# Protein profiles of three human leukemia cell lines: K562, NOMO-1 and MOLM-16 (1 to 408 of 3269)

Three human leukemia cell lines were compared by whole-cell proteomics. K562 derives from chronic myelogenous leukemia in blast crisis. NOMO-1 is an acute monocytic leukemia line carrying a KMT2A (MLL) gene rearrangement, and MOLM-16 is an acute myeloid leukemia line without it. Each line's values pool cells with knockdown of ACSL4, an acyl-CoA synthetase that activates long-chain polyunsaturated fatty acids for membrane lipids, together with their controls.

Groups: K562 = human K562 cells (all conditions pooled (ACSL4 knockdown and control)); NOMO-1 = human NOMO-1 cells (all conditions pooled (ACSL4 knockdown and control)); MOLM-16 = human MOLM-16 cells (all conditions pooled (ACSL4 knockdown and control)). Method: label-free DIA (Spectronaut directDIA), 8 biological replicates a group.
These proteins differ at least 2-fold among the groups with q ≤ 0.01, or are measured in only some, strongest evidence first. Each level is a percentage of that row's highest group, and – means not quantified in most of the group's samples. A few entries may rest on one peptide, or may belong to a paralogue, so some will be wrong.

Symbol,Accession,K562,NOMO-1,MOLM-16
CA2,P00918,<1,100,35
TGM2,P21980,9,<1,100
CMBL,Q96DG6,100,2,65
PTPN6,P29350,3,100,62
SH3KBP1,Q96B97,1,100,1
HLA-H,P01893,2,100,23
CORO1A,P31146,4,100,4
HVCN1,Q96D96,5,100,2
CLIC2,O15247,100,<1,50
MYO1F,O00160,4,100,32
PYGL,P06737,5,100,19
FERMT3,Q86UX7,5,48,100
LGALS9,O00182,2,34,100
KRT18,P05783,100,3,1
INPP5D,Q92835,3,100,58
KRT8,P05787,100,2,4
HMGCS1,Q01581,33,100,5
FSCN1,Q16658,100,6,71
ALDH1B1,P30837,100,4,32
KEAP1,Q14145,7,6,100
ISYNA1,Q9NPH2,19,6,100
CYBA,P13498,12,100,4
BLVRB,P30043,51,6,100
MYO1E,Q12965,4,100,33
GALM,Q96C23,20,100,6
RPL22L1,Q6P5R6,1,100,<1
EVL,Q9UI08,5,100,11
ARHGAP45,Q92619,7,100,18
VIM,P08670,100,5,18
RAB27A,P51159,100,59,7
NQO1,P15559,100,80,4
PLCG2,P16885,13,100,3
SAMHD1,Q9Y3Z3,9,100,9
LYZ,P61626,2,100,7
RASGRP2,Q7LDG7,5,57,100
HLA-A,P04439,<1,100,12
SERPINB1,P30740,14,5,100
S100A4,P26447,<1,100,30
CAT,P04040,10,100,33
DYSF,O75923,19,100,5
GYG1,P46976,5,100,23
GPKOW,Q92917,98,100,7
FDXR,P22570,100,24,10
CA1,P00915,2,<1,100
SNX18,Q96RF0,19,100,2
PSMB8,P28062,2,100,31
TBC1D4,O60343,47,6,100
PRKCD,Q05655,17,100,9
AKR1C1,Q04828,100,87,9
TAPBP,O15533,5,100,40
ARHGDIB,P52566,13,99,100
APOE,P02649,12,1,100
ZFPM1,Q8IX07,61,6,100
GBE1,Q04446,11,100,35
MYH10,P35580,88,11,100
MYO6,Q9UM54,100,79,7
TUBA4A,P68366,10,100,27
PSMB10,P40306,4,100,19
PGM1,P36871,8,100,2
PPOX,P50336,100,11,24
RAB32,Q13637,28,100,10
MFSD10,Q14728,7,100,9
CTNND1,O60716,100,5,84
CKAP4,Q07065,4,100,4
HEMGN,Q9BXL5,100,2,2
BCR,P11274,100,9,46
MAN2B1,O00754,12,100,33
TPM4,P67936,6,8,100
KCNAB2,Q13303,11,100,8
SLC48A1,Q6P1K1,13,5,100
TNFAIP2,Q03169,36,100,12
ERLIN1,O75477,12,100,21
DERA,Q9Y315,9,77,100
TCF12,Q99081,38,8,100
ARAP1,Q96P48,39,100,11
PYCR1,P32322,100,22,11
CD44,P16070,6,100,9
CA8,P35219,100,8,8
SLC1A4,P43007,39,100,8
OXCT1,P55809,4,100,1
SLC25A1,P53007,100,58,14
SAMD9,Q5K651,13,100,43
COTL1,Q14019,14,100,21
GSDMD,P57764,5,100,91
IGF2BP3,O00425,100,8,45
CTSD,P07339,12,100,19
HMBS,P08397,100,12,30
ELMO1,Q92556,9,100,74
HDAC7,Q8WUI4,20,14,100
ELMO2,Q96JJ3,33,100,12
SQLE,Q14534,100,99,12
CMPK2,Q5EBM0,100,10,70
MAK16,Q9BXY0,100,12,47
STK10,O94804,13,100,26
MSRA,Q9UJ68,9,100,26
GSN,P06396,24,100,12
PEPD,P12955,13,23,100
LRRC8C,Q8TDW0,17,100,11
DNM2,P50570,22,17,100
SULT1A3/SULT1A4,P0DMM9,13,5,100
ACSL1,P33121,44,100,16
NCEH1,Q6PIU2,12,100,34
GBP2,P32456,9,100,37
ACOT9,Q9Y305,100,13,94
CTH,P32929,100,4,64
CISD1,Q9NZ45,100,12,84
EPHX2,P34913,100,3,32
HSPB1,P04792,41,100,10
DHRS9,Q9BPW9,1,100,2
SLC25A40,Q8TBP6,11,100,16
GP1BB,P13224,100,4,12
GRK2,P25098,16,100,78
GMFG,O60234,9,52,100
ABL1,P00519,100,10,10
ESYT1,Q9BSJ8,27,18,100
HIC2,Q96JB3,100,10,4
PLA2G4A,P47712,13,100,42
CORO7,P57737,62,100,17
TELO2,Q9Y4R8,100,96,18
RAC2,P15153,12,100,70
ATG7,O95352,25,100,14
PM20D2,Q8IYS1,6,100,17
ITGA2B,P08514,4,–,100
SKIC3,Q6PGP7,8,26,100
APOBR,Q0VD83,51,100,7
CDK4,P11802,23,17,100
DNMT1,P26358,18,25,100
HLA-B,P01889,2,100,11
CAPZA2,P47755,58,13,100
HMGN5,P82970,84,13,100
EPB41,P11171,100,18,81
DHCR24,Q15392,72,100,12
H1-10,Q92522,100,45,12
UAP1L1,Q3KQV9,9,100,17
RNASEH2B,Q5TBB1,17,100,46
IGF2BP1,Q9NZI8,100,19,37
HSPA1A/HSPA1B,P0DMV8,100,31,18
TDRD7,Q8NHU6,18,100,9
ANXA4,P09525,21,100,6
CPT1A,P50416,15,92,100
SUN2,Q9UH99,13,100,21
ATAD3B,Q5T9A4,100,9,38
PARP12,Q9H0J9,59,15,100
PC,P11498,89,14,100
UROD,P06132,65,10,100
BLVRA,P53004,44,17,100
ARHGAP15,Q53QZ3,8,100,49
AK1,P00568,100,36,15
ANXA2,P07355,100,44,11
SIGMAR1,Q99720,15,100,25
H1-5,P16401,12,100,74
WAS,P42768,16,100,30
NQO2,P16083,100,20,11
STING1,Q86WV6,13,62,100
SEC11C,Q9BY50,16,100,13
TKT,P29401,19,100,24
MAP7,Q14244,49,14,100
SLC7A5,Q01650,79,100,14
ARID3A,Q99856,100,92,17
IRS2,Q9Y4H2,7,100,6
SH3BP1,Q9Y3L3,17,100,15
SDHB,P21912,61,16,100
ARHGEF18,Q6ZSZ5,17,57,100
ITGB7,P26010,7,100,22
YOD1,Q5VVQ6,100,14,19
RAB27B,O00194,100,60,8
CASP7,P55210,8,100,53
GCA,P28676,8,75,100
P4HB,P07237,17,100,28
UAP1,Q16222,100,16,22
CDC45,O75419,100,19,17
LIMA1,Q9UHB6,34,16,100
STRBP,Q96SI9,100,59,17
SNCA,P37840,100,3,59
FNBP1,Q96RU3,12,100,61
ALDH3A2,P51648,3,100,31
DTX3L,Q8TDB6,10,76,100
RBM28,Q9NW13,100,18,56
TRIM21,P19474,15,100,24
TGFB1,P01137,14,21,100
ANKRD27,Q96NW4,16,18,100
USP13,Q92995,11,100,50
STXBP2,Q15833,22,31,100
PPM1F,P49593,100,23,16
SERPINI1,Q99574,11,10,100
NLN,Q9BYT8,47,100,21
ATAD3A,Q9NVI7,100,20,78
PDK3,Q15120,9,100,40
ARRB2,P32121,18,100,67
AMPD2,Q01433,26,18,100
AIFM2,Q9BRQ8,64,100,8
BPGM,P07738,100,8,38
ASNS,P08243,100,48,17
RP2,O75695,14,100,54
WIPF1,O43516,12,100,37
DGLUCY,Q7Z3D6,4,100,36
MYO18A,Q92614,100,71,18
ANXA6,P08133,100,37,7
MPO,P05164,6,100,2
ATP6V0A1,Q93050,100,49,15
ADGRE5,P48960,21,100,12
RMDN3,Q96TC7,100,16,52
SLC3A2,P08195,84,100,18
MORC3,Q14149,22,22,100
DNAJC13,O75165,22,100,90
SCPEP1,Q9HB40,12,100,31
IFI16,Q16666,6,22,100
TMED1,Q13445,15,26,100
CPD,O75976,18,100,18
WASL,O00401,100,9,41
SGPP1,Q9BX95,9,22,100
ANXA3,P12429,100,12,39
CTSH,P09668,100,51,4
CBS,P35520,100,4,7
LCP1,P13796,20,100,29
ERLIN2,O94905,20,100,33
PLEKHA2,Q9HB19,17,100,43
MICAL2,O94851,100,9,80
TRIP10,Q15642,100,16,55
PXK,Q7Z7A4,21,100,18
DHPS,P49366,53,100,20
TPX2,Q9ULW0,100,20,48
SEPTIN8,Q92599,100,65,17
CARS2,Q9HA77,19,100,69
ABR,Q12979,29,100,15
NMNAT1,Q9HAN9,100,17,90
ANXA1,P04083,100,19,37
KANK2,Q63ZY3,17,34,100
THEMIS2,Q5TEJ8,18,100,40
ETHE1,O95571,15,95,100
GPX4,P36969,23,100,95
CARD9,Q9H257,13,100,88
ME1,P48163,60,100,15
PUS7,Q96PZ0,59,23,100
ARFGAP3,Q9NP61,19,100,91
PDS5B,Q9NTI5,23,100,45
RRP1B,Q14684,26,22,100
B2M,P61769,11,100,38
DOCK2,Q92608,21,100,24
FLNA,P21333,61,20,100
CKB,P12277,100,17,69
CPQ,Q9Y646,43,19,100
GTPBP4,Q9BZE4,100,19,34
CYP2S1,Q96SQ9,18,99,100
HIP1,O00291,13,100,9
SSBP3,Q9BWW4,67,11,100
REEP6,Q96HR9,100,14,9
TBXAS1,P24557,3,100,20
MTRR,Q9UBK8,16,100,27
DDI2,Q5TDH0,88,21,100
HLA-C,P10321,4,100,17
PSMD5,Q16401,100,24,37
FBXO6,Q9NRD1,100,19,8
PACS1,Q6VY07,43,19,100
TANC1,Q9C0D5,33,11,100
TJP2,Q9UDY2,100,19,80
PTK2B,Q14289,79,100,13
ARSB,P15848,16,100,24
SPECC1,Q5M775,14,100,41
CYP51A1,Q16850,18,100,38
AHNAK,Q09666,84,100,23
IFT27,Q9BW83,9,100,66
ALDH2,P05091,53,100,21
EHHADH,Q08426,21,100,53
NXN,Q6DKJ4,74,100,20
AGAP3,Q96P47,100,19,74
MPP1,Q00013,89,22,100
SKIC2,Q15477,17,32,100
MYO9B,Q13459,26,28,100
ITGB2,P05107,<1,100,–
GK,P32189,15,100,67
SLC39A10,Q9ULF5,29,100,15
CEP41,Q9BYV8,17,69,100
BAIAP2,Q9UQB8,100,25,8
AKR1C3,P42330,26,100,13
SKP2,Q13309,41,100,18
TBL2,Q9Y4P3,31,100,22
PLEK,P08567,5,100,24
IGF2BP2,Q9Y6M1,22,100,27
TYK2,P29597,21,45,100
NIBAN2,Q96TA1,31,18,100
RBKS,Q9H477,10,100,43
MAP2K3,P46734,19,100,52
LRRC8D,Q7L1W4,21,100,74
ACAP2,Q15057,22,100,32
MVP,Q14764,8,54,100
ZNF609,O15014,100,21,71
HSD17B12,Q53GQ0,21,79,100
NFKB1,P19838,24,86,100
KRT19,P08727,100,8,6
MICU1,Q9BPX6,20,100,24
MOB3A,Q96BX8,18,100,16
GMPR,P36959,100,11,50
RAVER1,Q8IY67,27,24,100
LDB1,Q86U70,51,15,100
SNAP29,O95721,100,18,15
TAPT1,Q6NXT6,45,100,17
DOP1B,Q9Y3R5,18,100,36
PDZD8,Q8NEN9,19,42,100
ABHD11,Q8NFV4,56,100,21
SEC22B,O75396,20,29,100
NOL4L,Q96MY1,34,12,100
PIK3CG,P48736,70,100,23
CRKL,P46109,100,21,20
PNPLA6,Q8IY17,23,30,100
PROSER2,Q86WR7,100,13,14
ISG15,P05161,100,16,36
LSP1,P33241,–,100,1
TCAF1,Q9Y4C2,100,12,38
MTHFR,P42898,69,12,100
RFT1,Q96AA3,22,100,35
SDF2,Q99470,13,100,83
TBCB,Q99426,19,31,100
GNAI2,P04899,16,100,56
MAP1B,P46821,100,13,10
TRIM28,Q13263,40,26,100
QTRT1,Q9BXR0,20,25,100
ECE1,P42892,19,14,100
RAB3D,O95716,11,100,59
CD82,P27701,3,26,100
FAM184B,Q9ULE4,78,6,100
MRTO4,Q9UKD2,100,25,64
UBE3C,Q15386,84,24,100
TXNRD2,Q9NNW7,100,33,22
DENND4C,Q5VZ89,50,19,100
STAT5A,P42229,84,23,100
RAB43,Q86YS6,18,100,49
LHPP,Q9H008,20,51,100
NCF4,Q15080,7,100,56
NAMPT,P43490,100,24,86
CDK5,Q00535,100,23,81
ESS2,Q96DF8,100,14,18
RILPL2,Q969X0,8,100,50
ARHGEF6,Q15052,17,100,63
AIDA,Q96BJ3,100,17,75
ACAA2,P42765,33,100,26
HTATIP2,Q9BUP3,95,100,21
SNTB2,Q13425,84,17,100
MAGI3,Q5TCQ9,90,100,19
HCLS1,P14317,16,100,77
GYS1,P13807,16,86,100
ACADVL,P49748,24,100,24
B4GALT5,O43286,5,100,13
TNIK,Q9UKE5,100,18,89
SAMSN1,Q9NSI8,100,24,22
STAG1,Q8WVM7,14,69,100
PROCR,Q9UNN8,100,9,13
TBPL1,P62380,65,21,100
NIBAN1,Q9BZQ8,27,24,100
MEF2D,Q14814,20,100,24
GSS,P48637,100,25,79
RNPEP,Q9H4A4,75,100,25
EDEM1,Q92611,15,100,26
AMMECR1,Q9Y4X0,100,22,97
HSD17B4,P51659,46,100,28
VWA5A,O00534,100,75,17
DCAKD,Q8WVC6,75,22,100
DNAJC1,Q96KC8,100,75,22
KLHL18,O94889,100,19,58
QPRT,Q15274,69,100,25
SHKBP1,Q8TBC3,19,37,100
CARM1,Q86X55,35,26,100
ETV6,P41212,13,39,100
WDR44,Q5JSH3,100,25,89
MAP2K6,P52564,12,100,40
DNAJC3,Q13217,27,100,30
GRAMD1A,Q96CP6,47,16,100
IFRD1,O00458,100,28,17
LIG4,P49917,17,100,54
HEBP1,Q9NRV9,17,100,50
SLC44A1,Q8WWI5,14,100,14
POGLUT2,Q6UW63,45,100,19
DOCK11,Q5JSL3,47,26,100
UBAC1,Q9BSL1,100,18,49
PSME1,Q06323,18,100,91
METTL9,Q9H1A3,19,100,34
NEDD4L,Q96PU5,100,19,77
PICALM,Q13492,49,25,100
IKZF1,Q13422,19,100,37
RIGI,O95786,13,100,61
PRKD2,Q9BZL6,33,19,100
TNPO2,O14787,68,18,100
ACAP1,Q15027,7,100,10
MYCBP2,O75592,28,83,100
PML,P29590,41,16,100
MCU,Q8NE86,26,100,47
ARHGAP9,Q9BRR9,14,100,10
SLC25A15,Q9Y619,15,100,56
TOP2B,Q02880,24,44,100
TBCC,Q15814,100,51,24
KCTD15,Q96SI1,15,26,100
THBS1,P07996,100,74,18
MPLKIP,Q8TAP9,33,100,13
PLCB2,Q00722,18,60,100
NAAA,Q02083,7,100,35
ALDH4A1,P30038,29,23,100
ZNF516,Q92618,14,100,48
CPNE1,Q99829,40,25,100
ACOT8,O14734,25,81,100
DHRS7,Q9Y394,24,100,28
STAT2,P52630,33,24,100
EEF1A2,Q05639,20,100,14
ESPL1,Q14674,100,58,20
KIAA0930,Q6ICG6,5,100,6
TLN1,Q9Y490,27,82,100
VAV1,P15498,32,100,25
PIR,O00625,24,100,75
CES1,P23141,2,100,4

NOMO-1 stands out for leukocyte and phagocyte proteins such as the phosphatases PTPN6 and INPP5D, coronin-1A, the proton channel HVCN1, myosin-1F and the NADPH oxidase subunit CYBA, in keeping with its monocytic origin. K562 carries the simple-epithelial keratins 8 and 18 along with vimentin and fascin, which this line is known to express. MOLM-16 is highest for kindlin-3 (FERMT3), galectin-9 and transglutaminase 2.